Title: Proteome of mouse embryonic stem cells moving from 2i/LIF ground state to serum/LIF and to epiblast-like cells (1 to 263 of 1054)

Mouse E14Tg2a embryonic stem cells kept long-term in 2i/LIF, a defined serum-free medium with a MEK inhibitor (PD0325901), a GSK3 inhibitor (CHIR99021) and LIF, represent naïve ground-state pluripotency. The cells were switched to serum/LIF medium and sampled after 1, 3 and 7 days, and compared with cells kept long-term in serum/LIF. Separately, 2i/LIF cells were moved for 72 hours into medium with Activin A and bFGF on fibronectin to form primed epiblast-like cells. Whole-cell lysates were measured by label-free mass spectrometry.

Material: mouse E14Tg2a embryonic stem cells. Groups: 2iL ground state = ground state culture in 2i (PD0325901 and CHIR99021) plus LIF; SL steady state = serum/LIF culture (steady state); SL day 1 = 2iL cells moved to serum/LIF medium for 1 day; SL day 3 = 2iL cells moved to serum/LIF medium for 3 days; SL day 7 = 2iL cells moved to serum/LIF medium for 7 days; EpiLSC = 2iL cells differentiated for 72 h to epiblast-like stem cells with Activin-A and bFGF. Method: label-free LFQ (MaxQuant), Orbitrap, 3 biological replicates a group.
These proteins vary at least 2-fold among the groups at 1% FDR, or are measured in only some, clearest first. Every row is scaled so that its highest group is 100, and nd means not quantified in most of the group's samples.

symbol	name	2iL ground state	SL steady state	SL day 1	SL day 3	SL day 7	EpiLSC
Dnmt3a	DNA (cytosine-5)-methyltransferase 3A	<1	14	12	57	51	100
Dnmt3l	DNA (cytosine-5)-methyltransferase 3-like	1	36	83	100	66	67
Lrp2	Low-density lipoprotein receptor-related protein 2	1	18	21	46	100	43
Soat1	Sterol O-acyltransferase 1	2	100	2	6	52	6
S100a6	Protein S100-A6	1	86	100	17	36	13
Lamb1	Laminin subunit beta-1	nd	29	2	44	100	31
Krt8	Keratin, type II cytoskeletal 8	2	100	7	6	57	5
Peg10	Retrotransposon-derived protein PEG10	2	59	66	79	100	59
Dnmt3b	DNA (cytosine-5)-methyltransferase 3B	<1	43	45	100	69	98
Ca2	Carbonic anhydrase 2	5	100	39	31	23	29
Aldh1l1	Cytosolic 10-formyltetrahydrofolate dehydrogenase	100	<1	27	<1	<1	<1
Emb	Embigin	4	69	27	100	79	93
Tdh	L-threonine 3-dehydrogenase, mitochondrial	100	41	40	20	22	8
Tagln	Transgelin	nd	100	nd	nd	38	<1
Lama1	Laminin subunit alpha-1	<1	3	1	6	100	nd
Myof	Myoferlin	100	15	98	9	12	7
Cgn	Cingulin	4	48	14	63	100	91
Tpm1	Tropomyosin 1, alpha	6	100	6	4	44	11
Vim	Vimentin	46	100	50	25	12	17
Basp1	Brain acid soluble protein 1	6	61	36	57	48	100
Cubn	Cubilin	nd	nd	nd	7	100	1
Phf11	PHD finger protein 11	100	11	47	8	9	5
Dazl	Deleted in azoospermia-like	100	2	65	3	3	5
Plec	Plectin	13	92	100	36	49	32
Krt19	Keratin, type I cytoskeletal 19	1	100	5	2	48	2
Anxa2	Annexin A2	10	85	100	29	63	32
Renbp	N-acylglucosamine 2-epimerase	100	21	54	9	16	9
Lin28a	Protein lin-28 homolog A	7	100	39	69	69	67
Crmp1	Dihydropyrimidinase-related protein 1	8	42	23	89	78	100
Bcar1	Breast cancer anti-estrogen resistance protein 1	7	59	80	65	66	100
Dab2	Disabled homolog 2	nd	2	nd	9	100	5
Nqo1	NAD(P)H dehydrogenase [quinone] 1	100	7	36	31	12	46
Cnn2	Calponin-2	4	100	16	7	55	8
Pnp	Purine nucleoside phosphorylase	13	48	100	81	40	59
S100a10	Protein S100-A10	4	85	100	10	38	13
Cpt1a	Carnitine O-palmitoyltransferase 1, liver isoform	100	7	29	11	9	32
Dusp9	Dual specificity protein phosphatase	8	17	15	92	48	100
Fabp3	Fatty acid-binding protein, heart	100	42	41	10	71	14
Krt18	Keratin, type I cytoskeletal 18	5	100	6	7	67	6
Lefty2	Left-right determination factor 2	5	6	nd	32	9	100
Arhgdib	Rho GDP-dissociation inhibitor 2	nd	6	65	68	9	100
Ckb	Creatine kinase B-type	100	37	46	20	26	14
Cobl	Protein cordon-bleu	100	89	86	16	15	10
Sh3bp1	SH3 domain-binding protein 1	100	25	21	6	6	8
Zc3hav1	Zinc finger CCCH-type antiviral protein 1	100	11	65	7	13	6
Grb10	Growth factor receptor-bound protein 10	nd	100	4	4	10	4
Gss	Glutathione synthetase	100	13	47	14	11	14
Ahnak	AHNAK nucleoprotein	28	100	67	20	29	18
Podxl	Podocalyxin	6	12	35	41	100	19
Sh3gl2	Endophilin-A1	100	18	47	14	14	6
Selenoh	Selenoprotein H	100	9	58	14	11	77
Gprc5a	Retinoic acid-induced protein 3	15	10	100	3	12	7
Rbp1	Retinol-binding protein 1	13	100	23	4	25	10
Eppk1	Epiplakin	7	100	35	18	56	20
Nefm	Neurofilament medium polypeptide	7	nd	100	3	nd	nd
Lima1	LIM domain and actin-binding protein 1	100	16	23	16	26	19
Ak4	Adenylate kinase 4, mitochondrial	100	14	95	31	39	14
Uhrf1	E3 ubiquitin-protein ligase UHRF1	22	100	14	35	42	65
Bhmt	Betaine--homocysteine S-methyltransferase 1	100	nd	57	5	nd	3
Gstp2	Glutathione S-transferase P 2	100	7	48	30	20	24
Acsf2	Medium-chain acyl-CoA ligase ACSF2, mitochondrial	100	13	71	18	21	14
Anxa1	Annexin A1	15	69	100	32	47	23
Gpx1	Glutathione peroxidase 1	100	15	77	22	13	50
Tes	Testin	100	29	70	19	32	12
Rnf213	E3 ubiquitin-protein ligase RNF213	100	14	25	24	20	42
Glb1	Beta-galactosidase	100	8	26	16	17	12
Ina	Alpha-internexin	9	32	25	100	74	94
Pdp2	[Pyruvate dehydrogenase [acetyl-transferring]]-phosphatase 2, mitochondrial	100	7	14	11	12	nd
Gabarapl2	Gamma-aminobutyric acid receptor-associated protein-like 2	74	23	100	19	24	17
Mtarc2	Mitochondrial amidoxime reducing component 2	100	17	41	14	16	13
Adk	Adenosine kinase	17	76	20	71	100	64
Tpm2	Tropomyosin beta chain	nd	100	8	18	76	42
Smtnl2	Smoothelin-like protein 2	100	10	26	11	14	12
Me1	NADP-dependent malic enzyme	100	15	88	30	30	20
Bdh1	D-beta-hydroxybutyrate dehydrogenase, mitochondrial	100	18	37	21	14	20
Fabp5	Fatty acid-binding protein 5	12	100	12	27	55	40
Flnc	Filamin-C	nd	100	63	18	36	23
Ptgfrn	Prostaglandin F2 receptor negative regulator	100	11	17	10	10	10
Dpysl2	Dihydropyrimidinase-related protein 2	41	92	15	29	100	40
Cbr3	Carbonyl reductase [NADPH] 3	100	14	20	34	17	43
Epcam	Epithelial cell adhesion molecule	17	50	39	72	63	100
Sfn	14-3-3 protein sigma	20	100	76	32	70	32
Bcat1	Branched-chain-amino-acid aminotransferase, cytosolic	100	39	75	27	30	21
Znrd2	Protein ZNRD2	14	100	67	76	64	74
Palld	Palladin	72	100	16	9	25	23
Ehhadh	Peroxisomal bifunctional enzyme	100	nd	11	11	6	12
Serpinh1	Serpin H1	12	100	20	21	84	21
Noct	Nocturnin	8	36	100	27	32	24
Lire1	LINE-1 retrotransposable element ORF1 protein	21	100	96	75	51	47
Lgals1	Galectin-1	15	100	20	17	52	30
Gbp1	Guanylate-binding protein 1	nd	100	nd	nd	10	10
Nid2	Nidogen-2	7	17	19	24	100	15
Anxa5	Annexin A5	31	100	25	10	39	13
Agk	Acylglycerol kinase, mitochondrial	100	21	50	35	33	37
Gstm2	Glutathione S-transferase Mu 2	100	24	40	20	36	30
Rab11fip5	Rab11 family-interacting protein 5	100	4	19	nd	5	nd
Aspa	Aspartoacylase	11	nd	100	nd	7	nd
Hebp1	Heme-binding protein 1	100	15	66	32	29	36
Slc16a3	Monocarboxylate transporter 4	17	74	20	100	83	93
Mt1	Metallothionein-1	100	14	9	14	11	28
Nagk	N-acetyl-D-glucosamine kinase	100	13	72	33	42	32
Hk1	Hexokinase-1	100	25	37	20	32	23
Peg3	Paternally-expressed gene 3 protein	4	19	7	100	33	27
Tradd	Tumor necrosis factor receptor type 1-associated DEATH domain protein	100	14	66	21	18	17
Alg13	UDP-N-acetylglucosamine transferase subunit ALG13	100	32	16	38	30	35
Ephx2	Bifunctional epoxide hydrolase 2	55	100	17	56	21	29
Macroh2a1	Core histone macro-H2A.1	100	24	44	21	31	22
Cald1	Caldesmon 1	34	100	72	19	61	31
Pdlim7	PDZ and LIM domain protein 7	10	100	35	52	56	63
Alox15	Polyunsaturated fatty acid lipoxygenase ALOX15	nd	100	nd	5	nd	7
Slc2a3	Solute carrier family 2, facilitated glucose transporter member 3	100	43	38	28	64	20
Hmces	Abasic site processing protein HMCES	32	53	100	39	44	21
Plod2	Procollagen-lysine,2-oxoglutarate 5-dioxygenase 2	11	40	20	44	100	22
Idh1	Isocitrate dehydrogenase [NADP] cytoplasmic	100	23	67	35	38	38
Utf1	Undifferentiated embryonic cell transcription factor 1	25	85	94	100	94	98
Ftl1	Ferritin light chain 1	100	20	28	19	36	55
Serpinb9b	R86	52	31	100	21	29	14
Tuba3a	Tubulin alpha-3 chain	100	13	92	42	42	38
Alpl	Alkaline phosphatase, tissue-nonspecific isozyme	100	26	45	25	22	31
Pkp2	Plakophilin-2	16	41	42	75	100	82
Klhl13	Kelch-like protein 13	14	29	21	100	68	53
Gbp2	Guanylate-binding protein 2	nd	100	nd	nd	11	9
Styxl2	Serine/threonine/tyrosine-interacting-like protein 2	nd	16	100	10	nd	nd
Hspg2	Basement membrane-specific heparan sulfate proteoglycan core protein	nd	32	20	18	100	13
Arhgef18	Rho guanine nucleotide exchange factor 18	100	22	58	41	38	42
Igf2bp3	Insulin-like growth factor 2 mRNA-binding protein 3	100	25	40	29	31	41
Ptbp3	Polypyrimidine tract-binding protein 3	100	30	74	25	20	10
Cat	Catalase	100	32	33	24	34	35
Eps8	Epidermal growth factor receptor kinase substrate 8	65	16	100	56	45	32
Rcn1	Reticulocalbin-1	100	46	67	25	21	23
Nfatc2ip	NFATC2-interacting protein	100	50	70	26	26	17
Tns3	Tensin-3	27	56	100	40	34	28
Flna	Filamin-A	31	100	36	33	68	37
L1td1	LINE-1 type transposase domain-containing protein 1	29	61	100	76	58	52
Slc25a20	Mitochondrial carnitine/acylcarnitine carrier protein	83	21	100	51	41	37
Eras	GTPase ERas	11	76	78	74	100	72
Palm3	Paralemmin-3	20	30	41	83	53	100
Slfn9	Schlafen family member 9	100	18	36	75	39	89
Nudt5	ADP-sugar pyrophosphatase	16	100	55	84	61	83
Gsr	Glutathione reductase, mitochondrial	100	22	46	37	34	41
Tpm4	Tropomyosin alpha-4 chain	54	100	61	31	72	31
Uap1l1	UDP-N-acetylhexosamine pyrophosphorylase-like protein 1	100	36	63	24	43	23
Folr1	Folate receptor alpha	17	23	100	64	23	72
Gsn	Gelsolin	nd	100	38	12	59	12
Ostf1	Osteoclast-stimulating factor 1	100	20	43	32	27	40
Rhox5	Homeobox protein Rhox5	nd	10	53	43	39	100
Dtd1	D-aminoacyl-tRNA deacylase 1	nd	77	16	66	100	80
Kit	Mast/stem cell growth factor receptor Kit	100	28	nd	nd	14	nd
Anxa4	Annexin A4	100	24	46	33	35	40
Plcg2	1-phosphatidylinositol 4,5-bisphosphate phosphodiesterase gamma-2	45	27	26	99	80	100
Gng2	Guanine nucleotide-binding protein G(I)/G(S)/G(O) subunit gamma-2	15	86	59	71	87	100
Anxa3	Annexin A3	nd	100	33	8	37	23
Capn1	Calpain-1 catalytic subunit	100	29	40	19	28	29
Kdm2b	Lysine-specific demethylase 2B	48	23	100	23	15	16
Gsto1	Glutathione S-transferase omega-1	17	100	88	22	61	23
Csrp1	Cysteine and glycine-rich protein 1	64	100	62	24	60	28
Actc1/Acta1	Actin, alpha cardiac muscle 1	22	100	23	nd	46	7
Anxa6	Annexin A6	32	87	33	48	100	44
Gm17386		24	75	100	74	30	40
Stmn2	Stathmin-2	16	100	31	63	62	33
Cybc1	Cytochrome b-245 chaperone 1	100	50	94	38	45	14
Usp28	Ubiquitin carboxyl-terminal hydrolase 28	38	33	38	89	100	88
Dpysl3	Dihydropyrimidinase-related protein 3	nd	100	nd	53	61	13
Nrk	Nik-related protein kinase	nd	nd	nd	19	100	10
Lgals3	Galectin-3	15	20	100	46	21	28
Eno3	Beta-enolase	15	65	29	95	68	100
Ckmt1	Creatine kinase U-type, mitochondrial	100	36	50	25	47	19
Kdm3b	Lysine-specific demethylase 3B	100	47	48	24	32	31
Rbpj	Recombining binding protein suppressor of hairless	26	59	100	53	65	50
Piezo1	Piezo-type mechanosensitive ion channel component 1	13	31	50	100	41	99
Myh10	Myosin-10	31	100	50	57	79	54
Ogfod3	2-oxoglutarate and iron-dependent oxygenase domain-containing protein 3	100	16	25	27	22	27
Oat	Ornithine aminotransferase, mitochondrial	100	76	36	28	47	29
Agpat2	1-acyl-sn-glycerol-3-phosphate acyltransferase beta	28	18	100	27	28	26
Glipr2	Golgi-associated plant pathogenesis-related protein 1	30	75	23	42	100	38
Uchl1	Ubiquitin carboxyl-terminal hydrolase isozyme L1	37	77	32	67	100	87
Gstt2	Glutathione S-transferase theta-2	16	67	nd	86	90	100
Hexb	Beta-hexosaminidase subunit beta	100	35	26	25	43	26
Nt5dc2	5'-nucleotidase domain containing 2	27	71	29	95	96	100
Pfkp	ATP-dependent 6-phosphofructokinase, platelet type	78	50	100	74	72	33
Epha2	Ephrin type-A receptor 2	24	66	100	61	49	70
Tdrp	Testis development-related protein	100	nd	41	13	nd	nd
Mavs	Mitochondrial antiviral-signaling protein	100	24	52	29	26	24
Slc25a13	Electrogenic aspartate/glutamate antiporter SLC25A13, mitochondrial	97	36	100	82	76	84
Ada	Adenosine deaminase	15	70	38	64	100	49
Gldc	Glycine dehydrogenase (decarboxylating), mitochondrial	44	61	33	77	100	67
Bag3	BAG family molecular chaperone regulator 3	100	32	50	27	27	32
Ass1	Argininosuccinate synthase	100	35	63	38	39	36
Hsdl1	Inactive hydroxysteroid dehydrogenase-like protein 1	100	16	72	32	36	40
Cotl1	Coactosin-like protein	39	57	27	37	100	35
Ufsp2	Ufm1-specific protease 2	21	61	22	38	100	57
Pphln1	Periphilin-1	26	67	29	69	64	100
Esrrb	Steroid hormone receptor ERR2	100	61	54	44	53	28
Acsl4	Long-chain-fatty-acid--CoA ligase 4	46	51	27	72	100	72
Dhrs4	Dehydrogenase/reductase SDR family member 4	40	100	18	38	43	33
Pir	Pirin	100	29	29	59	47	72
Sparc	SPARC	16	62	81	39	100	19
Usp15	Ubiquitin carboxyl-terminal hydrolase 15	32	100	56	83	78	57
Capg	Macrophage-capping protein	21	67	79	76	100	85
Nes	Nestin	37	100	46	27	27	29
P4ha1	Prolyl 4-hydroxylase subunit alpha-1	36	45	26	42	100	21
Cdk6	Cyclin-dependent kinase 6	31	100	54	25	17	24
Map1b	Microtubule-associated protein 1B	58	100	28	51	86	74
M1ap	Meiosis 1 arrest protein	100	nd	18	nd	14	nd
Zyx	Zyxin	nd	100	30	19	49	20
Epb41l1	Band 4.1-like protein 1	100	25	61	65	39	88
Kdm3a	Lysine-specific demethylase 3A	100	32	74	46	44	35
Crip2	Cysteine-rich protein 2	27	78	60	76	100	96
Lmna	Prelamin-A/C	32	100	70	72	68	51
Pdk1	[Pyruvate dehydrogenase (acetyl-transferring)] kinase isozyme 1, mitochondrial	28	62	50	85	100	85
Tax1bp1	Tax1-binding protein 1 homolog	20	47	100	63	56	69
Asns	Asparagine synthetase [glutamine-hydrolyzing]	100	63	98	41	45	38
Grb7	Growth factor receptor-bound protein 7	31	53	35	74	79	100
Scd2	Stearoyl-CoA desaturase 2	100	40	20	26	35	50
H6pd	GDH/6PGL endoplasmic bifunctional protein	100	11	30	26	22	36
Lamc1	Laminin subunit gamma-1	30	48	43	52	100	33
Dbn1	Drebrin	nd	100	nd	20	47	33
Nefl	Neurofilament light polypeptide	43	nd	100	30	nd	16
Capn2	Calpain-2 catalytic subunit	nd	100	20	30	47	23
Pycr2	Pyrroline-5-carboxylate reductase 2	32	39	35	51	56	100
Slc1a4	Neutral amino acid transporter A	nd	48	13	40	60	100
Pdcd4	Programmed cell death protein 4	78	38	29	72	85	100
Enpp3	Ectonucleotide pyrophosphatase/phosphodiesterase family member 3	nd	78	24	63	97	100
Zcchc3	Zinc finger CCHC domain-containing protein 3	24	75	23	59	66	100
Idh2	Isocitrate dehydrogenase [NADP], mitochondrial	100	38	68	41	37	40
Khdc3	KH domain-containing protein 3	57	49	95	28	100	25
Parvb	Beta-parvin	63	60	100	48	52	25
Ldhb	L-lactate dehydrogenase B chain	87	69	41	40	100	69
Itga3	Integrin alpha-3	24	87	100	42	68	50
Hmox1	Heme oxygenase 1	38	34	100	83	57	80
Myo1c	Unconventional myosin-Ic	34	64	100	55	62	46
Fn1	Fibronectin	29	100	23	30	53	17
Lap3	Cytosol aminopeptidase	100	58	72	48	41	38
Atp1b3	Sodium/potassium-transporting ATPase subunit beta-3	27	93	89	100	100	94
Fbxo6	F-box only protein 6	31	38	100	21	29	23
Ptgr1	Prostaglandin reductase 1	100	25	41	48	38	71
Psme2	Proteasome activator complex subunit 2	91	100	30	48	62	87
Npl	N-acetylneuraminate lyase	32	17	28	60	100	28
Gpx2	Glutathione peroxidase 2	100	nd	17	15	nd	29
Llgl2	LLGL scribble cell polarity complex component 2	77	31	100	28	34	37
Erf	ETS domain-containing transcription factor ERF	24	43	100	21	31	19
Plin2	Perilipin-2	20	36	100	22	61	23
Vwa5a	von Willebrand factor A domain-containing protein 5A	58	100	26	38	66	55
Rcn3	Reticulocalbin-3	nd	100	nd	31	100	19
Npc2	NPC intracellular cholesterol transporter 2	100	28	38	23	25	28
Gpd2	Glycerol-3-phosphate dehydrogenase, mitochondrial	55	39	88	95	50	100
Cstb	Cystatin-B	100	24	47	38	33	74
Pygb	Glycogen phosphorylase, brain form	100	28	64	46	54	61
Crip1	Cysteine-rich protein 1	100	22	15	22	37	65
Smtn	Smoothelin	23	75	100	33	40	38
Pfkl	ATP-dependent 6-phosphofructokinase, liver type	37	79	36	82	100	59
Ca13	Carbonic anhydrase 13	100	nd	nd	nd	12	nd
Tmem43	Transmembrane protein 43	100	28	84	44	57	44
Flnb	Filamin-B	41	100	67	52	81	51
Esrp1	Epithelial splicing regulatory protein 1	nd	42	24	85	71	100
Nefh	Neurofilament heavy polypeptide	27	16	100	54	27	38
Cdc20	Cell division cycle protein 20 homolog	27	56	100	40	38	44
Aim2	Interferon-inducible protein AIM2	100	28	57	64	43	74
Dstn	Destrin	39	100	69	59	81	53
Lnpep	Leucyl-cystinyl aminopeptidase	100	38	58	28	40	21
Impdh1	Inosine-5'-monophosphate dehydrogenase 1	76	33	97	100	100	81
Rex2	Reduced expression 2	74	31	78	100	40	58
Itpk1	Inositol-tetrakisphosphate 1-kinase	55	62	100	43	40	29

The de novo DNA methyltransferases Dnmt3a, Dnmt3b and Dnmt3l are lowest in the 2i/LIF state and rise after transfer to serum or to epiblast-like conditions, consistent with the low DNA methylation of ground-state cells. Dazl, Aldh1l1 and Tdh are highest in 2i/LIF. Primitive endoderm proteins such as Lama1, Dab2, Cubn and Lrp2 peak after 7 days in serum/LIF, which likely reflects the mixed cell types that arise in serum cultures; the media also differ in more than the inhibitors (serum versus defined supplements).